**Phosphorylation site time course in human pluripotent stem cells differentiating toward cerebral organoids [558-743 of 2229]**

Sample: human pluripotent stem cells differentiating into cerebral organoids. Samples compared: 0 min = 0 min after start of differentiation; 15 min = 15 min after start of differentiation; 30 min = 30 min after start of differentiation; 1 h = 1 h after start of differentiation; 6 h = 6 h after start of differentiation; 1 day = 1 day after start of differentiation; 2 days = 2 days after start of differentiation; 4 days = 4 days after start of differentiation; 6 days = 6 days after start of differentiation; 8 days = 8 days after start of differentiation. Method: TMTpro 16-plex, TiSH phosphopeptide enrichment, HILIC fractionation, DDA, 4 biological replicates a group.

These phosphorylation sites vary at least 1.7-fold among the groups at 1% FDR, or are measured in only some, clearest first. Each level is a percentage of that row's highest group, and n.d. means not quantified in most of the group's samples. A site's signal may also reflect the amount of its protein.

| Gene | Residue | Accession | Protein | 0 min | 15 min | 30 min | 1 h | 6 h | 1 day | 2 days | 4 days | 6 days | 8 days |
| --- | --- | --- | --- | --- | --- | --- | --- | --- | --- | --- | --- | --- | --- |
| ZNF768 | S125 | Q9H5H4 | Zinc finger protein 768 | 45 | 44 | 46 | 47 | 45 | 50 | 53 | 77 | 91 | 100 |
| BAIAP2L1 | T276 | Q9UHR4 | BAR/IMD domain-containing adapter protein 2-like 1 | 81 | 82 | 82 | 80 | 100 | 93 | 58 | 47 | 38 | 36 |
| PPP1R18 | S368 | Q6NYC8 | Phostensin | 37 | 37 | 38 | 38 | 37 | 41 | 43 | 63 | 81 | 100 |
| SUGP2 | S277 | Q8IX01 | SURP and G-patch domain-containing protein 2 | 46 | 46 | 46 | 43 | 47 | 52 | 60 | 82 | 91 | 100 |
| F11R | S284 | Q9Y624 | Junctional adhesion molecule A | 80 | 87 | 86 | 100 | 72 | 62 | 58 | 45 | 35 | 33 |
| PCDH1 | S984 | Q08174 | Protocadherin-1 | 100 | 94 | 96 | 99 | 100 | 84 | 70 | 56 | 51 | 50 |
| AJUBA | S137 | Q96IF1 | LIM domain-containing protein ajuba | 45 | 42 | 44 | 42 | 45 | 55 | 76 | 100 | 88 | 75 |
| ZKSCAN8 | S193 | Q15776 | Zinc finger protein with KRAB and SCAN domains 8 | 52 | 50 | 50 | 51 | 54 | 59 | 63 | 87 | 99 | 100 |
| TTF2 | S396 | Q9UNY4 | Transcription termination factor 2 | 95 | 99 | 100 | 96 | 87 | 70 | 60 | 48 | 50 | 43 |
| EPB41 | S542 | P11171 | Protein 4.1 | 32 | 30 | 32 | 35 | 33 | 43 | 62 | 82 | 94 | 100 |
| RBM28 | S713 | Q9NW13 | RNA-binding protein 28 | 90 | 96 | 99 | 100 | 87 | 70 | 67 | 50 | 50 | 48 |
| MARCKSL1 | T148 | P49006 | MARCKS-related protein | 35 | 34 | 33 | 33 | 31 | 32 | 30 | 37 | 57 | 100 |
| MAP2 | S1634 | P11137 | Microtubule-associated protein 2 | 13 | 20 | 20 | 18 | 16 | 26 | 30 | 44 | 68 | 100 |
| MAN2A1 | S82 | Q16706 | Alpha-mannosidase 2 | 90 | 84 | 85 | 100 | 81 | 59 | 37 | 32 | 32 | 36 |
| ENSA | S109 | O43768 | Alpha-endosulfine | 32 | 31 | 33 | 34 | 29 | 30 | 62 | 75 | 92 | 100 |
| RAPH1 | S1183 | Q70E73 | Ras-associated and pleckstrin homology domains-containing protein 1 | 30 | 32 | 28 | 34 | 36 | 38 | 44 | 65 | 86 | 100 |
| NAV2 | S1922 | A0A0A0MTL4 | Neuron navigator 2 | 89 | 88 | 91 | 100 | 84 | 72 | 49 | 40 | 40 | 44 |
| PHF10 | S50 | Q8WUB8 | PHD finger protein 10 | 50 | 47 | 46 | 47 | 45 | 46 | 48 | 71 | 100 | 94 |
| LAD1 | S177 | O00515 | Ladinin-1 | 95 | 97 | 93 | 100 | 96 | 56 | 54 | 27 | 26 | 26 |
| CCDC6 | S419 | Q16204 | Coiled-coil domain-containing protein 6 | 100 | 100 | 98 | 95 | 96 | 84 | 71 | 53 | 48 | 50 |
| SSR3 | S105 | Q9UNL2 | Translocon-associated protein subunit gamma | 41 | 43 | 44 | 47 | 44 | 43 | 60 | 100 | 99 | 75 |
| HTATSF1 | S714 | O43719 | 17S U2 SnRNP complex component HTATSF1 | 51 | 52 | 54 | 51 | 51 | 56 | 67 | 99 | 100 | 94 |
| PRKAB1 | S25 | Q9Y478 | 5'-AMP-activated protein kinase subunit beta-1 | 43 | 51 | 52 | 49 | 47 | 44 | 50 | 66 | 81 | 100 |
| KRT19 | S35 | P08727 | Keratin, type I cytoskeletal 19 | 96 | 100 | 96 | 98 | 90 | 72 | 53 | 44 | 41 | 36 |
| SYNE1 | S8305 | Q8NF91 | Nesprin-1 | 43 | 42 | 44 | 41 | 39 | 39 | 35 | 51 | 71 | 100 |
| NCOR1 | S1472 | O75376 | Nuclear receptor corepressor 1 | 49 | 49 | 49 | 49 | 51 | 58 | 69 | 100 | 93 | 93 |
| FBXO42 | S488 | Q6P3S6 | F-box only protein 42 | 50 | 50 | 53 | 55 | 52 | 61 | 85 | 93 | 95 | 100 |
| SRRM2 | S1713 | Q9UQ35 | Serine/arginine repetitive matrix protein 2 | 65 | 58 | 66 | 59 | 57 | 32 | 18 | 38 | 100 | 64 |
| CGN | S294 | Q9P2M7 | Cingulin | 100 | 99 | 93 | 88 | 97 | 70 | 60 | 46 | 41 | 37 |
| GTF2F1 | S433 | P35269 | General transcription factor IIF subunit 1 | 36 | 39 | 40 | 34 | 37 | 41 | 45 | 79 | 76 | 100 |
| EFS | S298 | O43281 | Embryonal Fyn-associated substrate | 38 | 36 | 38 | 40 | 35 | 58 | 77 | 67 | 73 | 100 |
| LAD1 | S356 | O00515 | Ladinin-1 | 91 | 88 | 94 | 100 | 80 | 61 | 43 | 40 | 38 | 40 |
| CHEK1 | S280 | O14757 | Serine/threonine-protein kinase Chk1 | 89 | 97 | 100 | 97 | 93 | 80 | 65 | 53 | 54 | 43 |
| DNMT3A | S105 | Q9Y6K1 | DNA (cytosine-5)-methyltransferase 3A | 100 | 100 | 99 | 94 | 98 | 81 | 53 | 40 | 49 | 58 |
| SORBS2 | S166 | O94875 | Sorbin and SH3 domain-containing protein 2 | 93 | 100 | 98 | 98 | 93 | 87 | 60 | 47 | 46 | 53 |
| HMBS | S15 | P08397 | Porphobilinogen deaminase | 51 | 52 | 48 | 51 | 52 | 63 | 66 | 97 | 100 | 97 |
| TCOF1 | S1350 | Q13428 | Treacle protein | 95 | 100 | 100 | 99 | 90 | 80 | 66 | 54 | 53 | 49 |
| POLR1G | S285 | O15446 | DNA-directed RNA polymerase I subunit RPA34 | 99 | 96 | 91 | 100 | 97 | 81 | 74 | 54 | 48 | 44 |
| MAP1B | S1965 | P46821 | Microtubule-associated protein 1B | 42 | 43 | 44 | 42 | 45 | 53 | 63 | 63 | 71 | 100 |
| CRMP1 | T509 | Q14194 | Dihydropyrimidinase-related protein 1 | 26 | 29 | 29 | 29 | 27 | 28 | 36 | 39 | 64 | 100 |
| TMPO | T160 | P42167 | Lamina-associated polypeptide 2, isoforms beta/gamma | 45 | 48 | 50 | 49 | 48 | 49 | 53 | 74 | 82 | 100 |
| LECT1 | S11 | E9PKI9 | Leukocyte cell-derived chemotaxin 1 | 96 | 94 | 94 | 100 | 90 | 52 | 36 | 37 | 39 | 40 |
| ZNRF2 | S151 | Q8NHG8 | E3 ubiquitin-protein ligase ZNRF2 | 87 | 83 | 86 | 86 | 88 | 100 | 68 | 44 | 38 | 41 |
| NAV1 | S452 | Q8NEY1 | Neuron navigator 1 | 41 | 47 | 44 | 46 | 40 | 47 | 62 | 77 | 95 | 100 |
| INADL | S522 | A0A2R8Y549 | InaD-like protein | 97 | 98 | 95 | 100 | 92 | 73 | 55 | 45 | 49 | 54 |
| RRP36 | S73 | Q96EU6 | Ribosomal RNA processing protein 36 homolog | 93 | 90 | 90 | 88 | 100 | 98 | 85 | 62 | 53 | 46 |
| UBAP2 | S473 | Q5T6F2 | Ubiquitin-associated protein 2 | 97 | 93 | 93 | 80 | 100 | 87 | 75 | 49 | 44 | 44 |
| BCL2L12 | S158 | Q9HB09 | Bcl-2-like protein 12 | 47 | 45 | 43 | 46 | 53 | 58 | 76 | 98 | 100 | 81 |
| CC2D1A | S455 | Q6P1N0 | Coiled-coil and C2 domain-containing protein 1A | 96 | 99 | 97 | 100 | 96 | 88 | 76 | 59 | 50 | 51 |
| DCLK1 | S337 | O15075 | Serine/threonine-protein kinase DCLK1 | 100 | 97 | 95 | 93 | 94 | 61 | 39 | 42 | 52 | 68 |
| SALL4 | S802 | Q9UJQ4 | Sal-like protein 4 | 66 | 68 | 65 | 63 | 67 | 77 | 100 | 74 | 44 | 34 |
| JAG1 | S1210 | P78504 | Protein jagged-1 | 32 | 32 | 37 | 37 | 31 | 38 | 67 | 89 | 100 | 80 |
| PKN2 | S583 | Q16513 | Serine/threonine-protein kinase N2 | 56 | 48 | 49 | 50 | 53 | 73 | 95 | 95 | 100 | 95 |
| ZFP91-CNTF | S83 | A0A0A6YYC7 | E3 ubiquitin-protein ligase ZFP91 | 48 | 49 | 50 | 50 | 48 | 52 | 60 | 79 | 87 | 100 |
| KIF20B | S1573 | Q96Q89 | Kinesin-like protein KIF20B | 99 | 100 | 100 | 97 | 99 | 88 | 70 | 52 | 49 | 46 |
| MAGI1 | S1361 | Q96QZ7 | Membrane-associated guanylate kinase, WW and PDZ domain-containing protein 1 | 100 | 100 | 98 | 96 | 98 | 95 | 80 | 55 | 49 | 54 |
| HECW2 | S1042 | Q9P2P5 | E3 ubiquitin-protein ligase HECW2 | 29 | 31 | 24 | 25 | 30 | 38 | 35 | 60 | 80 | 100 |
| FBXO46 | S240 | Q6PJ61 | F-box only protein 46 | 98 | 97 | 100 | 98 | 97 | 97 | 90 | 62 | 57 | 46 |
| ANLN | S642 | Q9NQW6 | Anillin | 100 | 96 | 89 | 85 | 92 | 90 | 85 | 53 | 38 | 32 |
| MYBBP1A | S1163 | Q9BQG0 | Myb-binding protein 1A | 100 | 96 | 94 | 90 | 99 | 88 | 89 | 59 | 51 | 42 |
| SRRM4 | S311 | A7MD48 | Serine/arginine repetitive matrix protein 4 | 25 | 26 | 25 | 24 | 26 | 23 | 17 | 34 | 85 | 100 |
| KRT8 | S43 | P05787 | Keratin, type II cytoskeletal 8 | 100 | 94 | 99 | 98 | 80 | 62 | 46 | 48 | 49 | 47 |
| RAD18 | S158 | Q9NS91 | E3 ubiquitin-protein ligase RAD18 | 98 | 94 | 96 | 95 | 100 | 93 | 85 | 56 | 53 | 44 |
| PDCD4 | T93 | Q53EL6 | Programmed cell death protein 4 | 48 | 48 | 47 | 45 | 45 | 50 | 59 | 86 | 89 | 100 |
| PALM | T145 | O75781 | Paralemmin-1 | 43 | 45 | 45 | 44 | 45 | 47 | 53 | 77 | 73 | 100 |
| ITGA7 | S1150 | Q13683 | Integrin alpha-7 | 32 | 33 | 33 | 31 | 34 | 33 | 36 | 33 | 53 | 100 |
| MYBBP1A | S1267 | Q9BQG0 | Myb-binding protein 1A | 96 | 100 | 100 | 96 | 93 | 89 | 83 | 63 | 53 | 46 |
| HTATSF1 | S702 | O43719 | 17S U2 SnRNP complex component HTATSF1 | 48 | 52 | 54 | 51 | 52 | 57 | 68 | 98 | 100 | 100 |
| TNIK | S688 | Q9UKE5 | TRAF2 and NCK-interacting protein kinase | 98 | 100 | 97 | 97 | 88 | 76 | 65 | 40 | 40 | 47 |
| NES | S1175 | P48681 | Nestin | 27 | 26 | 28 | 29 | 27 | 29 | 43 | 78 | 100 | 74 |
| TLK2 | S134 | Q86UE8 | Serine/threonine-protein kinase tousled-like 2 | 54 | 61 | 51 | 35 | 57 | 65 | 78 | 98 | 87 | 100 |
| H1-10 | S31 | Q92522 | Histone H1.10 | 42 | 43 | 41 | 39 | 50 | 50 | 71 | 85 | 96 | 100 |
| SUFU | S346 | Q9UMX1 | Suppressor of fused homolog | 40 | 36 | 40 | 43 | 40 | 56 | 94 | 96 | 100 | 82 |
| UBE2O | S515 | Q9C0C9 | (E3-independent) E2 ubiquitin-conjugating enzyme | 42 | 41 | 40 | 45 | 35 | 38 | 68 | 95 | 100 | 86 |
| MCM4 | S120 | P33991 | DNA replication licensing factor MCM4 | 91 | 89 | 85 | 90 | 100 | 94 | 86 | 59 | 47 | 42 |
| LARP7 | S300 | Q4G0J3 | La-related protein 7 | 42 | 45 | 47 | 46 | 48 | 54 | 58 | 98 | 100 | 82 |
| RNMT | T77 | O43148 | mRNA cap guanine-N(7) methyltransferase | 100 | 87 | 83 | 99 | 82 | 72 | 71 | 28 | 33 | 33 |
| BRD7 | S621 | Q9NPI1 | Bromodomain-containing protein 7 | 50 | 49 | 49 | 50 | 52 | 59 | 63 | 94 | 100 | 100 |
| LMNA | S390 | P02545 | Prelamin-A/C | 100 | 99 | 94 | 94 | 98 | 80 | 69 | 59 | 50 | 44 |
| UNG | S12 | P13051 | Uracil-DNA glycosylase | 86 | 84 | 82 | 81 | 100 | 92 | 61 | 42 | 36 | 33 |
| KIF1A | S1312 | Q12756 | Kinesin-like protein KIF1A | 100 | 96 | 94 | 94 | 95 | 76 | 55 | 47 | 51 | 56 |
| MAP2 | T1631 | P11137 | Microtubule-associated protein 2 | 30 | 33 | 32 | 29 | 33 | 46 | 52 | 61 | 83 | 100 |
| AFF4 | S814 | Q9UHB7 | AF4/FMR2 family member 4 | 47 | 46 | 44 | 46 | 52 | 58 | 58 | 78 | 89 | 100 |
| ZNF777 | S623 | Q9ULD5 | Zinc finger protein 777 | 48 | 49 | 50 | 48 | 50 | 56 | 72 | 100 | 94 | 92 |
| REM2 | S27 | Q8IYK8 | GTP-binding protein REM 2 | 41 | 39 | 40 | 43 | 40 | 41 | 48 | 59 | 68 | 100 |
| MAP4 | S696 | P27816 | Microtubule-associated protein | 100 | 96 | 98 | 100 | 95 | 74 | 62 | 52 | 54 | 60 |
| SORBS2 | S259 | O94875 | Sorbin and SH3 domain-containing protein 2 | 97 | 88 | 91 | 93 | 100 | 82 | 66 | 34 | 49 | 58 |
| EML1 | S147 | O00423 | Echinoderm microtubule-associated protein-like 1 | 40 | 38 | 42 | 40 | 41 | 71 | 100 | 94 | 93 | 90 |
| CD2AP | S514 | Q9Y5K6 | CD2-associated protein | 100 | 98 | 99 | 97 | 95 | 80 | 71 | 52 | 45 | 44 |
| TSC2 | S939 | P49815 | Tuberin | 50 | 46 | 51 | 53 | 48 | 60 | 67 | 81 | 94 | 100 |
| BNIP3 | T111 | F6RP06 | BCL2/adenovirus E1B 19 kDa protein-interacting protein 3 | 28 | 22 | 25 | 32 | 23 | 30 | 47 | 54 | 69 | 100 |
| GRIP1 | S43 | Q9Y3R0 | Glutamate receptor-interacting protein 1 | 51 | 54 | 54 | 55 | 52 | 61 | 74 | 88 | 87 | 100 |
| TJP2 | S961 | Q9UDY2 | Tight junction protein 2 | 94 | 100 | 96 | 96 | 100 | 85 | 68 | 49 | 46 | 45 |
| NCL | T76 | P19338 | Nucleolin | 98 | 100 | 97 | 77 | 91 | 77 | 80 | 56 | 52 | 46 |
| NPM1 | T219 | P06748 | Nucleophosmin | 100 | 100 | 98 | 69 | 92 | 75 | 78 | 44 | 44 | 33 |
| TJP2 | T445 | Q9UDY2 | Tight junction protein 2 | 99 | 98 | 85 | 93 | 100 | 77 | 59 | 46 | 38 | 40 |
| POU3F1 | S326 | Q03052 | POU domain, class 3, transcription factor 1 | 60 | 57 | 59 | 56 | 69 | 81 | 100 | 67 | 36 | 26 |
| NEK9 | T333 | Q8TD19 | Serine/threonine-protein kinase Nek9 | 46 | 42 | 44 | 51 | 42 | 51 | 54 | 65 | 100 | 93 |
| ZNF516 | S546 | Q92618 | Zinc finger protein 516 | 31 | 37 | 38 | 37 | 37 | 49 | 82 | 93 | 100 | 85 |
| MAP1A | S1654 | P78559 | Microtubule-associated protein 1A | 36 | 37 | 38 | 37 | 38 | 52 | 57 | 50 | 62 | 100 |
| TLN2 | T1843 | Q9Y4G6 | Talin-2 | 52 | 51 | 52 | 53 | 55 | 62 | 84 | 100 | 96 | 92 |
| PPFIA3 | S1164 | O75145 | Liprin-alpha-3 | 100 | 100 | 95 | 100 | 85 | 66 | 52 | 46 | 51 | 75 |
| FNDC3A | S202 | Q9Y2H6 | Fibronectin type-III domain-containing protein 3A | 44 | 46 | 43 | 44 | 43 | 42 | 57 | 69 | 81 | 100 |
| TRIOBP | S710 | Q9H2D6 | TRIO and F-actin-binding protein | 93 | 100 | 86 | 65 | 85 | 68 | 37 | 23 | 30 | 46 |
| TP53BP1 | S265 | Q12888 | TP53-binding protein 1 | 50 | 46 | 46 | 47 | 58 | 61 | 64 | 75 | 80 | 100 |
| SALL4 | S852 | Q9UJQ4 | Sal-like protein 4 | 85 | 81 | 79 | 85 | 89 | 95 | 100 | 75 | 53 | 38 |
| CTNND2 | S1072 | Q9UQB3 | Catenin delta-2 | 41 | 47 | 48 | 46 | 44 | 63 | 84 | 100 | 85 | 79 |
| NOC2L | S58 | Q9Y3T9 | Nucleolar complex protein 2 homolog | 100 | 94 | 87 | 85 | 89 | 73 | 55 | 43 | 36 | 34 |
| TCF20 | S1792 | Q9UGU0 | Transcription factor 20 | 99 | 100 | 91 | 90 | 70 | 59 | 54 | 24 | 34 | 36 |
| NUFIP2 | T87 | Q7Z417 | FMR1-interacting protein NUFIP2 | 100 | 89 | 82 | 89 | 95 | 81 | 67 | 44 | 42 | 40 |
| ATAT1 | S276 | Q5SQI0 | Alpha-tubulin N-acetyltransferase 1 | 52 | 51 | 49 | 50 | 49 | 54 | 65 | 83 | 96 | 100 |
| SLC38A1 | S56 | Q9H2H9 | Sodium-coupled neutral amino acid symporter 1 | 91 | 94 | 100 | 96 | 83 | 73 | 69 | 51 | 65 | 39 |
| CHCHD3 | S40 | Q9NX63 | MICOS complex subunit MIC19 | 100 | 100 | 99 | 98 | 92 | 77 | 57 | 47 | 51 | 45 |
| EPB41L3 | T492 | Q9Y2J2 | Band 4.1-like protein 3 | 35 | 39 | 41 | 43 | 36 | 31 | 29 | 22 | 38 | 100 |
| JMJD1C | S761 | A0A1W2PNZ9 | Probable JmjC domain-containing histone demethylation protein 2C | 100 | 99 | 98 | 96 | 100 | 91 | 81 | 71 | 61 | 55 |
| ZNF740 | S44 | Q8NDX6 | Zinc finger protein 740 | 51 | 53 | 54 | 50 | 50 | 59 | 74 | 100 | 96 | 93 |
| CARMIL1 | S122 | Q5VZK9 | F-actin-uncapping protein LRRC16A | 89 | 94 | 100 | 99 | 92 | 92 | 63 | 52 | 45 | 38 |
| RIF1 | S1422 | Q5UIP0 | Telomere-associated protein RIF1 | 96 | 86 | 83 | 100 | 94 | 84 | 79 | 56 | 55 | 40 |
| PSIP1 | T141 | O75475 | PC4 and SFRS1-interacting protein | 100 | 93 | 93 | 97 | 97 | 88 | 83 | 59 | 52 | 44 |
| ZNF768 | S160 | Q9H5H4 | Zinc finger protein 768 | 52 | 53 | 54 | 53 | 54 | 57 | 64 | 84 | 92 | 100 |
| RANBP3 | S126 | Q9H6Z4 | Ran-binding protein 3 | 51 | 49 | 51 | 56 | 52 | 61 | 68 | 88 | 97 | 100 |
| NHSL1 | S1377 | Q5SYE7 | NHS-like protein 1 | 32 | 29 | 35 | 38 | 25 | 29 | 46 | 38 | 100 | 91 |
| TRIOBP | S1347 | Q9H2D6 | TRIO and F-actin-binding protein | 86 | 100 | 89 | 93 | 77 | 62 | 49 | 35 | 42 | 71 |
| PPP1R9B | S100 | Q96SB3 | Neurabin-2 | 40 | 42 | 41 | 41 | 40 | 45 | 54 | 69 | 100 | 92 |
| RRAS2 | S186 | P62070 | Ras-related protein R-Ras2 | 90 | 90 | 88 | 100 | 71 | 57 | 57 | 29 | 29 | 33 |
| RSL1D1 | S445 | O76021 | Ribosomal L1 domain-containing protein 1 | 100 | 95 | 91 | 83 | 94 | 86 | 66 | 47 | 40 | 34 |
| SRRM2 | S973 | Q9UQ35 | Serine/arginine repetitive matrix protein 2 | 95 | 96 | 95 | 93 | 100 | 87 | 63 | 50 | 48 | 42 |
| LUC7L2 | S18 | Q9Y383 | Putative RNA-binding protein Luc7-like 2 | 49 | 59 | 50 | 29 | 55 | 56 | 58 | 87 | 85 | 100 |
| AUTS2 | T1200 | Q8WXX7 | Autism susceptibility gene 2 protein | 90 | 92 | 93 | 88 | 93 | 100 | 95 | 67 | 49 | 51 |
| IGF1R | S1339 | P08069 | Tyrosine-protein kinase receptor | 37 | 39 | 42 | 44 | 38 | 48 | 55 | 63 | 77 | 100 |
| SDK2 | S2026 | Q58EX2 | Protein sidekick-2 | 42 | 43 | 42 | 41 | 43 | 46 | 63 | 89 | 100 | 97 |
| CLASP1 | S600 | Q7Z460 | CLIP-associating protein 1 | 53 | 53 | 51 | 51 | 58 | 66 | 72 | 97 | 99 | 100 |
| SLC2A1 | T478 | P11166 | Solute carrier family 2, facilitated glucose transporter member 1 | 45 | 45 | 49 | 44 | 46 | 41 | 58 | 100 | 90 | 71 |
| MPRIP | T542 | Q6WCQ1 | Myosin phosphatase Rho-interacting protein | 24 | 31 | 32 | 31 | 30 | 31 | 39 | 43 | 57 | 100 |
| EEF2 | S279 | P13639 | Elongation factor 2 | 93 | 95 | 100 | 94 | 93 | 91 | 86 | 62 | 51 | 49 |
| TJP2 | S170 | Q9UDY2 | Tight junction protein 2 | 100 | 99 | 88 | 89 | 89 | 76 | 63 | 49 | 39 | 43 |
| CDKL5 | S306 | O76039 | Cyclin-dependent kinase-like 5 | 100 | 94 | 93 | 92 | 93 | 78 | 65 | 46 | 38 | 41 |
| MARK1 | S414 | Q9P0L2 | Serine/threonine-protein kinase MARK1 | 32 | 37 | 37 | 37 | 34 | 34 | 43 | 61 | 80 | 100 |
| JARID2 | S455 | Q92833 | Protein Jumonji | 94 | 90 | 97 | 100 | 85 | 67 | 58 | 49 | 49 | 42 |
| IRF2BPL | S547 | Q9H1B7 | Probable E3 ubiquitin-protein ligase IRF2BPL | 97 | 96 | 97 | 100 | 95 | 74 | 57 | 49 | 57 | 75 |
| LAD1 | S38 | O00515 | Ladinin-1 | 97 | 100 | 94 | 94 | 90 | 68 | 56 | 39 | 47 | 53 |
| MAP7 | S209 | Q14244 | Ensconsin | 92 | 91 | 92 | 100 | 87 | 70 | 59 | 48 | 47 | 50 |
| RRAGC | S95 | Q9HB90 | Ras-related GTP-binding protein C | 97 | 99 | 100 | 93 | 98 | 82 | 67 | 47 | 42 | 57 |
| SLK | S779 | Q9H2G2 | STE20-like serine/threonine-protein kinase | 100 | 97 | 93 | 92 | 90 | 80 | 57 | 40 | 45 | 54 |
| CLASP1 | S676 | Q7Z460 | CLIP-associating protein 1 | 42 | 39 | 41 | 41 | 40 | 46 | 54 | 87 | 94 | 100 |
| MAGI1 | S1395 | Q96QZ7 | Membrane-associated guanylate kinase, WW and PDZ domain-containing protein 1 | 100 | 100 | 97 | 93 | 97 | 94 | 78 | 51 | 48 | 50 |
| RABGEF1 | S132 | Q9UJ41 | Rab5 GDP/GTP exchange factor | 36 | 35 | 34 | 34 | 36 | 38 | 56 | 64 | 92 | 100 |
| RAB3IL1 | S179 | Q8TBN0 | Guanine nucleotide exchange factor for Rab-3A | 96 | 100 | 100 | 99 | 87 | 74 | 57 | 50 | 46 | 46 |
| NUFIP2 | S572 | Q7Z417 | FMR1-interacting protein NUFIP2 | 99 | 100 | 99 | 96 | 98 | 99 | 88 | 61 | 58 | 57 |
| GSE1 | S857 | Q14687 | Genetic suppressor element 1 | 86 | 90 | 83 | 84 | 88 | 100 | 80 | 49 | 46 | 46 |
| CHD4 | S1531 | Q14839 | Chromodomain-helicase-DNA-binding protein 4 | 47 | 49 | 48 | 49 | 46 | 53 | 84 | 100 | 92 | 97 |
| SLC39A6 | S478 | Q13433 | Zinc transporter ZIP6 | 47 | 46 | 45 | 46 | 46 | 50 | 52 | 74 | 100 | 97 |
| ARHGEF5 | S1126 | Q12774 | Rho guanine nucleotide exchange factor 5 | 96 | 91 | 98 | 100 | 90 | 80 | 64 | 50 | 47 | 50 |
| CARMIL1 | S1291 | Q5VZK9 | F-actin-uncapping protein LRRC16A | 100 | 93 | 89 | 88 | 88 | 76 | 68 | 46 | 46 | 46 |
| DNMT1 | S127 | P26358 | DNA (cytosine-5)-methyltransferase 1 | 100 | 99 | 96 | 97 | 93 | 92 | 83 | 60 | 56 | 49 |
| CGN | S155 | Q9P2M7 | Cingulin | 94 | 100 | 98 | 92 | 90 | 80 | 64 | 54 | 54 | 47 |
| SRRM2 | S1712 | Q9UQ35 | Serine/arginine repetitive matrix protein 2 | 97 | 93 | 100 | 96 | 92 | 49 | 35 | 53 | 69 | 53 |
| RESF1 | S1744 | Q9HCM1 | Retroelement silencing factor 1 | 98 | 100 | 97 | 99 | 100 | 84 | 75 | 56 | 48 | 48 |
| KIF1A | S937 | Q12756 | Kinesin-like protein KIF1A | 87 | 90 | 98 | 100 | 85 | 70 | 53 | 43 | 53 | 50 |
| MIS18BP1 | S172 | Q6P0N0 | Mis18-binding protein 1 | 96 | 97 | 100 | 85 | 100 | 85 | 74 | 52 | 47 | 48 |
| CHMP2B | S199 | Q9UQN3 | Charged multivesicular body protein 2b | 94 | 100 | 100 | 99 | 94 | 82 | 69 | 63 | 59 | 54 |
| TJP2 | S192 | Q9UDY2 | Tight junction protein 2 | 81 | 96 | 99 | 100 | 85 | 65 | 54 | 44 | 34 | 32 |
| TP53BP1 | S525 | Q12888 | TP53-binding protein 1 | 53 | 42 | 41 | 45 | 58 | 63 | 72 | 82 | 81 | 100 |
| ZNF219 | T106 | Q9P2Y4 | Zinc finger protein 219 | 34 | 37 | 29 | 30 | 36 | 50 | 45 | 86 | 100 | 89 |
| CEP170B | S712 | J3KQR7 | Centrosomal protein of 170 kDa protein B | 100 | 83 | 78 | 85 | 97 | 85 | 71 | 41 | 41 | 49 |
| TLE4 | S292 | Q04727 | Transducin-like enhancer protein 4 | 46 | 48 | 49 | 49 | 51 | 67 | 91 | 100 | 84 | 72 |
| ZNF608 | T1159 | Q9ULD9 | Zinc finger protein 608 | 58 | 54 | 51 | 51 | 60 | 69 | 86 | 100 | 92 | 90 |
| PCDH7 | S679 | H0YAH0 | Protocadherin-7 | 100 | 98 | 95 | 96 | 89 | 63 | 43 | 42 | 64 | 79 |
| ARRB1 | S412 | P49407 | Beta-arrestin-1 | 46 | 49 | 48 | 50 | 44 | 39 | 26 | 42 | 64 | 100 |
| PUM1 | S709 | Q14671 | Pumilio homolog 1 | 53 | 52 | 54 | 60 | 55 | 72 | 97 | 98 | 100 | 97 |
| CCAR2 | S569 | Q8N163 | Cell cycle and apoptosis regulator protein 2 | 41 | 42 | 41 | 41 | 40 | 45 | 41 | 73 | 77 | 100 |
| TRIOBP | S638 | Q9H2D6 | TRIO and F-actin-binding protein | 72 | 100 | 73 | 59 | 80 | 57 | 38 | 26 | 30 | 42 |
| PCYT1B | T345 | Q9Y5K3 | Choline-phosphate cytidylyltransferase B | 86 | 90 | 82 | 85 | 88 | 100 | 70 | 47 | 36 | 30 |
| BAZ2B | S1680 | Q9UIF8 | Bromodomain adjacent to zinc finger domain protein 2B | 53 | 53 | 52 | 52 | 53 | 55 | 62 | 73 | 82 | 100 |
| DCLK1 | S298 | O15075 | Serine/threonine-protein kinase DCLK1 | 26 | 29 | 26 | 24 | 26 | 28 | 30 | 46 | 64 | 100 |
| RIF1 | S2144 | Q5UIP0 | Telomere-associated protein RIF1 | 95 | 94 | 89 | 100 | 83 | 80 | 76 | 38 | 40 | 36 |
| MAP1A | S896 | P78559 | Microtubule-associated protein 1A | 41 | 45 | 46 | 42 | 47 | 53 | 61 | 66 | 71 | 100 |
| MIS18BP1 | S1104 | Q6P0N0 | Mis18-binding protein 1 | 96 | 97 | 100 | 93 | 83 | 81 | 81 | 56 | 48 | 47 |
| PRRC2A | S920 | P48634 | Protein PRRC2A | 32 | 36 | 35 | 36 | 33 | 36 | 45 | 73 | 100 | 91 |
| TERF1 | T371 | P54274 | Telomeric repeat-binding factor 1 | 100 | 93 | 92 | 100 | 84 | 80 | 67 | 59 | 54 | 49 |
| CEP170 | S466 | Q5SW79 | Centrosomal protein of 170 kDa | 50 | 45 | 44 | 46 | 48 | 55 | 69 | 66 | 90 | 100 |
| MCM4 | T23 | P33991 | DNA replication licensing factor MCM4 | 93 | 87 | 92 | 100 | 80 | 81 | 73 | 50 | 48 | 42 |
| NCK1 | S85 | P16333 | SH2/SH3 adapter protein NCK1 | 46 | 41 | 43 | 48 | 43 | 47 | 62 | 77 | 97 | 100 |
| F11R | S287 | Q9Y624 | Junctional adhesion molecule A | 85 | 95 | 100 | 87 | 86 | 67 | 45 | 41 | 32 | 35 |
| RANBP2 | T2153 | P49792 | E3 SUMO-protein ligase RanBP2 | 100 | 95 | 89 | 86 | 94 | 84 | 87 | 56 | 49 | 47 |
| LATS1 | S464 | O95835 | Serine/threonine-protein kinase LATS1 | 43 | 50 | 46 | 45 | 53 | 56 | 62 | 71 | 87 | 100 |